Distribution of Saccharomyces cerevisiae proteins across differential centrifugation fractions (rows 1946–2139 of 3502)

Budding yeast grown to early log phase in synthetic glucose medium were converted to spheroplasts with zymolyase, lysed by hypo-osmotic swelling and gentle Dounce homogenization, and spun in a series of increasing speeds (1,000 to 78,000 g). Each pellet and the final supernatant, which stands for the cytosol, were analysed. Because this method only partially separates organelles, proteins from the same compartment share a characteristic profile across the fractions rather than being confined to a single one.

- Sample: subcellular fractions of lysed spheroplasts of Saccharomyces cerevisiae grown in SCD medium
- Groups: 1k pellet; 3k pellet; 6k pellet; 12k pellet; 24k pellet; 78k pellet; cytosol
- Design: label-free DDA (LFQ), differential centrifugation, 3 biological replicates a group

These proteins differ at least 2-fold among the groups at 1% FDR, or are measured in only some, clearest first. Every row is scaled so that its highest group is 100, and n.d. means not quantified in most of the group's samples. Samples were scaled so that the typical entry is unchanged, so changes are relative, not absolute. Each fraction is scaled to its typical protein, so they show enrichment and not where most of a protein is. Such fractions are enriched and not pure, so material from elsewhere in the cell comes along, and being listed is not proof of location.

| symbol | description | 1k pellet | 3k pellet | 6k pellet | 12k pellet | 24k pellet | 78k pellet | cytosol |
| --- | --- | --- | --- | --- | --- | --- | --- | --- |
| MAS1 | Mitochondrial-processing peptidase subunit beta | 85 | 100 | 27 | n.d. | n.d. | n.d. | n.d. |
| KRR1 | KRR1 small subunit processome component | 42 | 31 | 44 | 57 | 83 | 100 | 35 |
| SHM2 | Serine hydroxymethyltransferase, cytosolic | 38 | 41 | 33 | 37 | 50 | 100 | 80 |
| MRPS5 | Small ribosomal subunit protein uS5m | 68 | 100 | 24 | n.d. | n.d. | n.d. | n.d. |
| NVJ1 | Nucleus-vacuole junction protein 1 | 41 | 73 | 100 | 20 | n.d. | n.d. | n.d. |
| RNA14 | mRNA 3'-end-processing protein RNA14 | 55 | 54 | 100 | 78 | 67 | 62 | 17 |
| CCT6 | T-complex protein 1 subunit zeta | 41 | 35 | 32 | 38 | 45 | 60 | 100 |
| PRE10 | Probable proteasome subunit alpha type-7 | 61 | 50 | 38 | 32 | 36 | 34 | 100 |
| MMR1 | Mitochondrial MYO2 receptor-related protein 1 | 66 | 100 | 5 | n.d. | n.d. | n.d. | n.d. |
| TMA20 | Translation machinery-associated protein 20 | 40 | 39 | 27 | 30 | 41 | 96 | 100 |
| UTP30 | Ribosome biogenesis protein UTP30 | 41 | 32 | 49 | 53 | 73 | 100 | 27 |
| YEL1 | Guanine-nucleotide exchange factor YEL1 | 24 | 9 | 79 | 100 | 8 | n.d. | n.d. |
| SIN4 | Mediator of RNA polymerase II transcription subunit 16 | 59 | 46 | 48 | 67 | 94 | 100 | 21 |
| DRS2 | Phospholipid-transporting ATPase DRS2 | 27 | 27 | 40 | 79 | 100 | 37 | n.d. |
| RIB1 | GTP cyclohydrolase-2 | 20 | 20 | 17 | 23 | 19 | n.d. | 100 |
| RRP17 | Ribosomal RNA-processing protein 17 | 37 | 23 | 23 | 25 | 38 | 100 | 27 |
| YRB1 | Ran-specific GTPase-activating protein 1 | 28 | 31 | 28 | 30 | 33 | 31 | 100 |
| PLP2 | Phosducin-like protein 2 | 16 | 19 | 13 | 20 | 21 | 20 | 100 |
| RPL9B | Large ribosomal subunit protein uL6B | 25 | 18 | 21 | 29 | 42 | 100 | 30 |
| ALG11 | GDP-Man:Man(3)GlcNAc(2)-PP-Dol alpha-1,2-mannosyltransferase | 72 | 89 | 100 | 49 | 14 | n.d. | n.d. |
| KTR4 | Probable mannosyltransferase KTR4 | 26 | 22 | 43 | 100 | 90 | 30 | n.d. |
| MDY2 | Ubiquitin-like protein MDY2 | 36 | 30 | 30 | 37 | 52 | 100 | 36 |
| SEC18 | Vesicular-fusion protein SEC18 | 100 | 89 | 96 | 97 | 70 | 52 | 30 |
| MSH1 | DNA mismatch repair protein MSH1, mitochondrial | 74 | 100 | 12 | n.d. | n.d. | n.d. | n.d. |
| CMR1 | DNA damage-binding protein CMR1 | 39 | 61 | 54 | 52 | 62 | 100 | 11 |
| KTR7 | Probable mannosyltransferase KTR7 | 43 | 44 | 63 | 100 | 86 | 8 | n.d. |
| BAP2 | Leu/Val/Ile amino-acid permease | 59 | 58 | 74 | 100 | 69 | 22 | n.d. |
| HRK1 | Serine/threonine-protein kinase HRK1 | 26 | 31 | 32 | 40 | 53 | 100 | 31 |
| MKT1 | Post-transcriptional regulator MKT1 | 70 | 78 | 100 | 89 | 68 | 53 | 24 |
| SHE9 | Sensitive to high expression protein 9, mitochondrial | 44 | 100 | 7 | n.d. | n.d. | n.d. | n.d. |
| BUL2 | Ubiquitin ligase-binding protein BUL2 | 23 | 34 | 60 | 78 | 89 | 100 | 19 |
| SNC1 | Synaptobrevin homolog 1 | 63 | 51 | 55 | 97 | 100 | 30 | 12 |
| TSC10 | 3-ketodihydrosphingosine reductase TSC10 | 93 | 100 | 82 | 49 | 29 | n.d. | n.d. |
| SUP45 | Eukaryotic peptide chain release factor subunit 1 | 38 | 35 | 36 | 43 | 57 | 100 | 41 |
| MRX8 | MIOREX complex component 8 | 79 | 100 | 12 | n.d. | n.d. | n.d. | n.d. |
| AIM24 | Altered inheritance of mitochondria protein 24, mitochondrial | 87 | 100 | 25 | n.d. | n.d. | n.d. | n.d. |
| AGC1 | Mitochondrial aspartate-glutamate transporter AGC1 | 84 | 100 | 13 | n.d. | n.d. | n.d. | n.d. |
| UBX3 | UBX domain-containing protein 3 | 20 | 41 | 49 | 80 | 100 | 15 | n.d. |
| HMX1 | Heme-binding protein HMX1 | 33 | 60 | 100 | 42 | 11 | n.d. | n.d. |
| PEX30 | Peroxisomal membrane protein PEX30 | 91 | 100 | 94 | 52 | 13 | n.d. | n.d. |
| OTU2 | OTU domain-containing protein 2 | 43 | 35 | 26 | 30 | 38 | 96 | 100 |
| LRP1 | Exosome complex protein LRP1 | 31 | 24 | 20 | 26 | 41 | 100 | 34 |
| DPH2 | 2-(3-amino-3-carboxypropyl)histidine synthase subunit 2 | 37 | 34 | 26 | 34 | 39 | 55 | 100 |
| SNU71 | U1 small nuclear ribonucleoprotein component SNU71 | 73 | 67 | 67 | 77 | 100 | 73 | 22 |
| YBL028C | UPF0642 protein YBL028C | 31 | 27 | 30 | 22 | 33 | 100 | 34 |
| CLF1 | Pre-mRNA-splicing factor CLF1 | 20 | 18 | 30 | 65 | 100 | 94 | 18 |
| PHO90 | Low-affinity phosphate transporter PHO90 | 40 | 36 | 53 | 100 | 90 | 27 | n.d. |
| SMC5 | Structural maintenance of chromosomes protein 5 | 16 | 26 | 69 | 100 | 82 | 27 | n.d. |
| EFM1 | Protein-lysine N-methyltransferase EFM1 | 32 | 32 | 29 | 37 | 54 | 100 | 55 |
| RSM7 | Small ribosomal subunit protein uS7m | 83 | 100 | 24 | n.d. | n.d. | n.d. | n.d. |
| BIK1 | Nuclear fusion protein BIK1 | 32 | 18 | 18 | 24 | 36 | 100 | 36 |
| PRE8 | Proteasome subunit alpha type-2 | 52 | 38 | 32 | 26 | 26 | 25 | 100 |
| SCC4 | MAU2 chromatid cohesion factor homolog | 15 | 9 | 43 | 67 | 100 | 55 | n.d. |
| ATG44 | Mitofissin | 90 | 100 | 38 | 7 | n.d. | n.d. | n.d. |
| YMR130W | Uncharacterized protein YMR130W | 100 | 100 | 37 | 14 | 16 | n.d. | 97 |
| AXL2 | Axial budding pattern protein 2 | 100 | 82 | 77 | 65 | 24 | n.d. | 10 |
| MLC2 | Myosin light chain 2 | 89 | 49 | 51 | 32 | 32 | 19 | 100 |
| YPL068C | Uncharacterized protein YPL068C | n.d. | n.d. | 10 | 8 | 4 | 9 | 100 |
| CEX1 | Cytoplasmic export protein 1 | 43 | 35 | 29 | 35 | 51 | 100 | 95 |
| TMA17 | Translation machinery-associated protein 17 | 21 | 10 | 9 | 11 | 11 | 48 | 100 |
| YGL041W-A | Uncharacterized protein YGL041W-A, mitochondrial | 80 | 100 | 19 | n.d. | n.d. | n.d. | n.d. |
| BPH1 | Beige protein homolog 1 | n.d. | 9 | 100 | 63 | 14 | 11 | n.d. |
| PRE3 | Proteasome subunit beta type-1 | 57 | 51 | 37 | 29 | 32 | 27 | 100 |
| SYH1 | SMY2 homolog 2 | 42 | 40 | 29 | 46 | 59 | 100 | 77 |
| SRP68 | Signal recognition particle subunit SRP68 | 57 | 57 | 58 | 38 | 32 | 31 | 100 |
| ARF2 | ADP-ribosylation factor 2 | 28 | 20 | 45 | 38 | 34 | 15 | 100 |
| YNL320W | Uncharacterized membrane protein YNL320W | 74 | 95 | 100 | 47 | 22 | n.d. | n.d. |
| SFT2 | Protein transport protein SFT2 | 48 | 46 | 60 | 97 | 100 | 58 | 19 |
| DEG1 | tRNA pseudouridine(38/39) synthase | 59 | 65 | 23 | 18 | 15 | n.d. | 100 |
| ROD1 | Protein ROD1 | 11 | 16 | 60 | 79 | 89 | 100 | 13 |
| GPI12 | N-acetylglucosaminyl-phosphatidylinositol de-N-acetylase | 48 | 37 | 100 | 38 | 6 | n.d. | n.d. |
| COX13 | Cytochrome c oxidase subunit 13, mitochondrial | 99 | 100 | 29 | n.d. | n.d. | n.d. | n.d. |
| LSM5 | LSM complex subunit LSM5 | 99 | 83 | 100 | 79 | 54 | 34 | 23 |
| RGC1 | Regulator of the glycerol channel 1 | n.d. | 21 | 44 | 84 | 100 | 85 | n.d. |
| PUP3 | Proteasome subunit beta type-3 | 58 | 47 | 39 | 29 | 30 | 24 | 100 |
| RIM20 | pH-response regulator protein palA/RIM20 | 19 | 39 | 100 | 76 | 49 | 11 | 27 |
| ERP5 | Protein ERP5 | 68 | 80 | 100 | 55 | 15 | n.d. | n.d. |
| NAT2 | Putative N-terminal acetyltransferase 2 | 72 | 100 | 24 | n.d. | n.d. | n.d. | n.d. |
| MET10 | Sulfite reductase [NADPH] flavoprotein component | 17 | 8 | 13 | 11 | 9 | 10 | 100 |
| NUG1 | Nuclear GTP-binding protein NUG1 | 39 | 34 | 36 | 29 | 45 | 100 | 35 |
| NOP16 | Nucleolar protein 16 | 45 | 34 | 42 | 48 | 59 | 100 | 29 |
| DCK1 | DOCK-like protein 1 | 19 | 40 | 75 | 98 | 100 | 36 | n.d. |
| GPD2 | Glycerol-3-phosphate dehydrogenase [NAD(+)] 2, mitochondrial | 49 | 58 | 33 | 28 | 33 | 27 | 100 |
| PRS4 | Ribose-phosphate pyrophosphokinase 4 | 34 | 34 | 43 | 52 | 63 | 92 | 100 |
| FKH1 | Fork head protein homolog 1 | 70 | 93 | 85 | 87 | 82 | 100 | 16 |
| CBP3 | Protein CBP3, mitochondrial | 77 | 100 | 28 | n.d. | n.d. | n.d. | n.d. |
| MED4 | Mediator of RNA polymerase II transcription subunit 4 | 59 | 37 | 45 | 61 | 84 | 100 | 21 |
| GTF1 | Glutamyl-tRNA(Gln) amidotransferase subunit F, mitochondrial | 59 | 100 | 13 | 16 | n.d. | n.d. | n.d. |
| SAP1 | Protein SAP1 | 50 | 55 | 37 | 26 | 33 | 100 | 18 |
| RPN13 | 26S proteasome regulatory subunit RPN13 | 54 | 48 | 38 | 27 | 32 | 25 | 100 |
| AHA1 | Hsp90 co-chaperone AHA1 | 38 | 36 | 30 | 33 | 39 | 48 | 100 |
| RIX7 | Ribosome biogenesis ATPase RIX7 | 29 | 28 | 63 | 65 | 75 | 100 | 30 |
| DHH1 | ATP-dependent RNA helicase DHH1 | 100 | 93 | 79 | 71 | 58 | 68 | 27 |
| SIW14 | Inositol diphosphatase SIW14 | n.d. | n.d. | 13 | 12 | 13 | n.d. | 100 |
| TRX3 | Thioredoxin-3, mitochondrial | 68 | 100 | 22 | n.d. | n.d. | n.d. | n.d. |
| NOP13 | Nucleolar protein 13 | 47 | 37 | 42 | 51 | 70 | 100 | 32 |
| HCS1 | DNA polymerase alpha-associated DNA helicase A | 13 | 6 | 5 | 24 | 49 | 100 | 13 |
| CCT7 | T-complex protein 1 subunit eta | 45 | 39 | 34 | 41 | 48 | 61 | 100 |
| ARO10 | Transaminated amino acid decarboxylase | 5 | 6 | 5 | 7 | 5 | n.d. | 100 |
| SIM1 | Probable secreted beta-glucosidase SIM1 | 70 | 75 | 100 | 79 | 65 | 16 | n.d. |
| STE14 | Protein-S-isoprenylcysteine O-methyltransferase | 69 | 90 | 100 | 45 | 21 | n.d. | n.d. |
| EPL1 | Enhancer of polycomb-like protein 1 | 2 | 10 | 35 | 29 | 33 | 31 | 100 |
| YPQ2 | Vacuolar arginine/histidine antiporter YPQ2 | 29 | 59 | 100 | 50 | 16 | n.d. | n.d. |
| MPC3 | Mitochondrial pyruvate carrier 3 | 75 | 100 | 46 | 16 | 12 | n.d. | n.d. |
| YNL208W | Uncharacterized protein YNL208W | 27 | 32 | 19 | 25 | 26 | n.d. | 100 |
| ORC4 | Origin recognition complex subunit 4 | 47 | 46 | 70 | 81 | 100 | 95 | 14 |
| NOP15 | Ribosome biogenesis protein 15 | 37 | 25 | 45 | 46 | 76 | 100 | 26 |
| SSF1 | Ribosome biogenesis protein SSF1 | 39 | 31 | 39 | 49 | 68 | 100 | 31 |
| HGH1 | Protein HGH1 | 47 | 46 | 34 | 36 | 40 | 32 | 100 |
| LSB6 | Phosphatidylinositol 4-kinase LSB6 | 33 | 54 | 100 | 50 | 14 | n.d. | n.d. |
| YBL029C-A | UPF0768 protein YBL029C-A | 99 | 99 | 100 | 65 | 18 | n.d. | n.d. |
| OTU1 | Ubiquitin thioesterase OTU1 | 18 | 15 | 15 | 20 | 13 | n.d. | 100 |
| COQ8 | Atypical kinase COQ8, mitochondrial | 76 | 100 | 25 | n.d. | n.d. | n.d. | n.d. |
| PNO1 | Pre-rRNA-processing protein PNO1 | 39 | 30 | 29 | 36 | 57 | 100 | 47 |
| YMC1 | Mitochondrial glycine transporter YMC1 | 86 | 100 | 28 | 3 | 22 | n.d. | n.d. |
| UBP13 | Ubiquitin carboxyl-terminal hydrolase 13 | 94 | 56 | 98 | 100 | 28 | 21 | 62 |
| RTT10 | tRNA (34-2'-O)-methyltransferase regulator RTT10 | 38 | 40 | 31 | 31 | 32 | 26 | 100 |
| CAC2 | Chromatin assembly factor 1 subunit B | 41 | 31 | 79 | 87 | 100 | 50 | 15 |
| EMG1 | Ribosomal RNA small subunit methyltransferase NEP1 | 54 | 47 | 49 | 52 | 67 | 100 | 31 |
| CSE2 | Mediator of RNA polymerase II transcription subunit 9 | 52 | 23 | 35 | 70 | 94 | 100 | 21 |
| ARD1 | N-terminal acetyltransferase A complex catalytic subunit ARD1 | 36 | 30 | 21 | 33 | 57 | 100 | 57 |
| COG4 | Conserved oligomeric Golgi complex subunit 4 | 12 | 11 | 22 | 66 | 100 | 59 | 28 |
| NHP10 | Non-histone protein 10 | 100 | 85 | 72 | 61 | 61 | 29 | 8 |
| MAS2 | Mitochondrial-processing peptidase subunit alpha | 80 | 100 | 25 | n.d. | n.d. | n.d. | n.d. |
| PHO81 | Phosphate system positive regulatory protein PHO81 | n.d. | 22 | 7 | 9 | n.d. | n.d. | 100 |
| YIL002W-A | Uncharacterized protein YIL002W-A | 72 | 74 | 96 | 55 | 46 | 20 | 100 |
| CCT5 | T-complex protein 1 subunit epsilon | 41 | 38 | 32 | 39 | 44 | 56 | 100 |
| IKI1 | Elongator complex protein 5 | 22 | 18 | 24 | 38 | 53 | 100 | 39 |
| CTR9 | RNA polymerase-associated protein CTR9 | 46 | 33 | 32 | 47 | 74 | 100 | 71 |
| CKS1 | Cyclin-dependent kinases regulatory subunit | 45 | 52 | 49 | 44 | 33 | 20 | 100 |
| PRX1 | Peroxiredoxin PRX1, mitochondrial | 81 | 100 | 20 | 4 | n.d. | n.d. | n.d. |
| GIP3 | GLC7-interacting protein 3 | 29 | 36 | 56 | 64 | 64 | 100 | 17 |
| SCH9 | Serine/threonine-protein kinase SCH9 | 24 | 28 | 37 | 41 | 51 | 100 | 72 |
| PBP1 | PAB1-binding protein 1 | 81 | 90 | 100 | 82 | 62 | 60 | 25 |
| BIM1 | Protein BIM1 | 49 | 24 | 15 | 35 | 50 | 100 | 45 |
| YBR220C | Uncharacterized membrane protein YBR220C | 22 | 21 | 49 | 98 | 100 | 42 | n.d. |
| RFT1 | Man(5)GlcNAc(2)-PP-dolichol translocation protein RFT1 | 82 | 100 | 100 | 98 | 74 | 13 | n.d. |
| YMR155W | Uncharacterized membrane protein YMR155W | 19 | 22 | 22 | 24 | 19 | 100 | 26 |
| VID22 | Vacuolar import and degradation protein 22 | 96 | 100 | 69 | 51 | 56 | 45 | 9 |
| SOP4 | Protein SOP4 | 93 | 61 | 100 | 44 | 18 | n.d. | n.d. |
| YGR210C | Uncharacterized GTP-binding protein YGR210C | 29 | 34 | 29 | 38 | 45 | 36 | 100 |
| DAS2 | Putative uridine kinase DAS2 | 12 | 13 | 12 | 13 | 11 | n.d. | 100 |
| DSK2 | Ubiquitin domain-containing protein DSK2 | 54 | 50 | 45 | 36 | 33 | 28 | 100 |
| SLM5 | Asparagine--tRNA ligase, mitochondrial | 74 | 100 | 23 | 5 | 3 | 32 | n.d. |
| LSM2 | LSM complex subunit LSM2 | 100 | 96 | 96 | 79 | 50 | 42 | 26 |
| SPC29 | Spindle pole component 29 | 11 | 26 | 100 | 20 | 21 | 14 | n.d. |
| AOS1 | DNA damage tolerance protein RHC31 | n.d. | n.d. | n.d. | 8 | 8 | n.d. | 100 |
| YPL162C | Vacuolar membrane protein YPL162C | 31 | 47 | 100 | 35 | 13 | n.d. | n.d. |
| MUP1 | High-affinity methionine permease | 23 | 15 | 52 | 92 | 100 | 21 | n.d. |
| YER152C | Uncharacterized protein YER152C | 7 | 7 | 5 | n.d. | 10 | n.d. | 100 |
| ASI3 | Probable ERAD-associated E3 ubiquitin-protein ligase ASI1 | 29 | 50 | 100 | 24 | n.d. | n.d. | n.d. |
| CWP1 | Cell wall protein CWP1 | 56 | 43 | 61 | 100 | 83 | 20 | 20 |
| TIM21 | Mitochondrial import inner membrane translocase subunit TIM21 | 76 | 100 | 28 | n.d. | n.d. | n.d. | n.d. |
| SNF7 | Vacuolar-sorting protein SNF7 | 68 | 72 | 100 | 73 | 51 | 17 | 59 |
| SGT1 | Protein SGT1 | 23 | 28 | 32 | 56 | 69 | 91 | 100 |
| ELP2 | Elongator complex protein 2 | 35 | 34 | 30 | 36 | 51 | 79 | 100 |
| RSM27 | Small ribosomal subunit protein mS33 | 70 | 100 | 24 | n.d. | n.d. | n.d. | n.d. |
| TRM2 | tRNA (uracil(54)-C(5))-methyltransferase | 34 | 38 | 25 | 22 | 21 | n.d. | 100 |
| YMR209C | Uncharacterized protein YMR209C | 84 | 100 | 99 | 47 | 10 | n.d. | n.d. |
| EPT1 | Choline/ethanolaminephosphotransferase 1 | 37 | 52 | 71 | 100 | 77 | 22 | n.d. |
| GIS2 | Zinc finger protein GIS2 | 100 | 67 | 52 | 57 | 53 | 26 | 100 |
| YHR127W | Uncharacterized protein YHR127W | 74 | 54 | 46 | 39 | 61 | 100 | 26 |
| PRK1 | Actin-regulating kinase PRK1 | 65 | 32 | 74 | 81 | 100 | 65 | 14 |
| AIM2 | Protein AIM2 | 17 | 16 | 18 | 17 | 19 | n.d. | 100 |
| SDS23 | Protein SDS23 | 25 | 18 | 22 | 22 | 30 | 18 | 100 |
| PAM16 | Mitochondrial import inner membrane translocase subunit TIM16 | 85 | 100 | 31 | n.d. | n.d. | n.d. | n.d. |
| YNL095C | Uncharacterized transporter YNL095C | 85 | 88 | 100 | 70 | 18 | n.d. | n.d. |
| TIM54 | Mitochondrial import inner membrane translocase subunit TIM54 | 81 | 100 | 24 | n.d. | n.d. | n.d. | n.d. |
| PCF11 | Protein PCF11 | 69 | 66 | 100 | 80 | 77 | 73 | 18 |
| RAF1 | Trans-acting factor D | 29 | 45 | 76 | 100 | 92 | 75 | 16 |
| MMM1 | Maintenance of mitochondrial morphology protein 1 | 88 | 100 | 56 | 10 | n.d. | n.d. | n.d. |
| GMH1 | Protein GMH1 | 37 | 20 | 46 | 100 | 99 | 39 | n.d. |
| DST1 | Transcription elongation factor S-II | 38 | 34 | 28 | 34 | 47 | 100 | 51 |
| LAM5 | Membrane-anchored lipid-binding protein LAM5 | 80 | 100 | 71 | 20 | 7 | n.d. | n.d. |
| RRP7 | Ribosomal RNA-processing protein 7 | 45 | 39 | 58 | 65 | 100 | 95 | 24 |
| FRE6 | Ferric reductase transmembrane component 6 | 34 | 45 | 100 | 47 | 13 | n.d. | n.d. |
| MRP21 | Small ribosomal subunit protein bS21m | 75 | 100 | 21 | n.d. | n.d. | n.d. | n.d. |
| SIS1 | Protein SIS1 | 89 | 83 | 81 | 77 | 76 | 100 | 33 |
| YNR065C | Uncharacterized membrane glycoprotein YNR065C | 25 | 25 | 38 | 84 | 100 | 34 | n.d. |
| CDC36 | General negative regulator of transcription subunit 2 | 54 | 62 | 90 | 100 | 95 | 82 | 27 |
| GCD1 | Translation initiation factor eIF2B subunit gamma | 55 | 42 | 33 | 41 | 49 | 87 | 100 |
| VOA1 | V0 assembly protein 1 | 61 | 76 | 98 | 100 | 77 | 21 | n.d. |
| SUB1 | RNA polymerase II transcriptional coactivator SUB1 | 37 | 32 | 28 | 39 | 55 | 100 | 53 |
| IZH1 | ADIPOR-like receptor IZH1 | 70 | 80 | 100 | 50 | 18 | 51 | n.d. |
| HPC2 | Histone promoter control protein 2 | 100 | 85 | 95 | 95 | 90 | 56 | 18 |
| IRC21 | Increased recombination centers protein 21 | 28 | 25 | 24 | 30 | 49 | 100 | 36 |
| SNF6 | Transcription regulatory protein SNF6 | 89 | 71 | 63 | 70 | 100 | 88 | 26 |
| MED1 | Mediator of RNA polymerase II transcription subunit 1 | 67 | 13 | 53 | 67 | 97 | 100 | 39 |
| MRT4 | Ribosome assembly factor MRT4 | 36 | 31 | 36 | 38 | 57 | 100 | 29 |
| YPL245W | Uncharacterized protein YPL245W | 60 | 55 | 31 | 26 | 41 | 100 | 32 |
| TPD3 | Protein phosphatase PP2A regulatory subunit A | 47 | 48 | 47 | 45 | 36 | 27 | 100 |
| MSS2 | Protein MSS2, mitochondrial | 64 | 100 | 16 | n.d. | n.d. | n.d. | n.d. |
| UPF3 | Nonsense-mediated mRNA decay protein 3 | 35 | 25 | 24 | 29 | 37 | 100 | 23 |
| IRC24 | Benzil reductase ((S)-benzoin forming) IRC24 | 15 | 14 | 27 | 29 | 29 | 50 | 100 |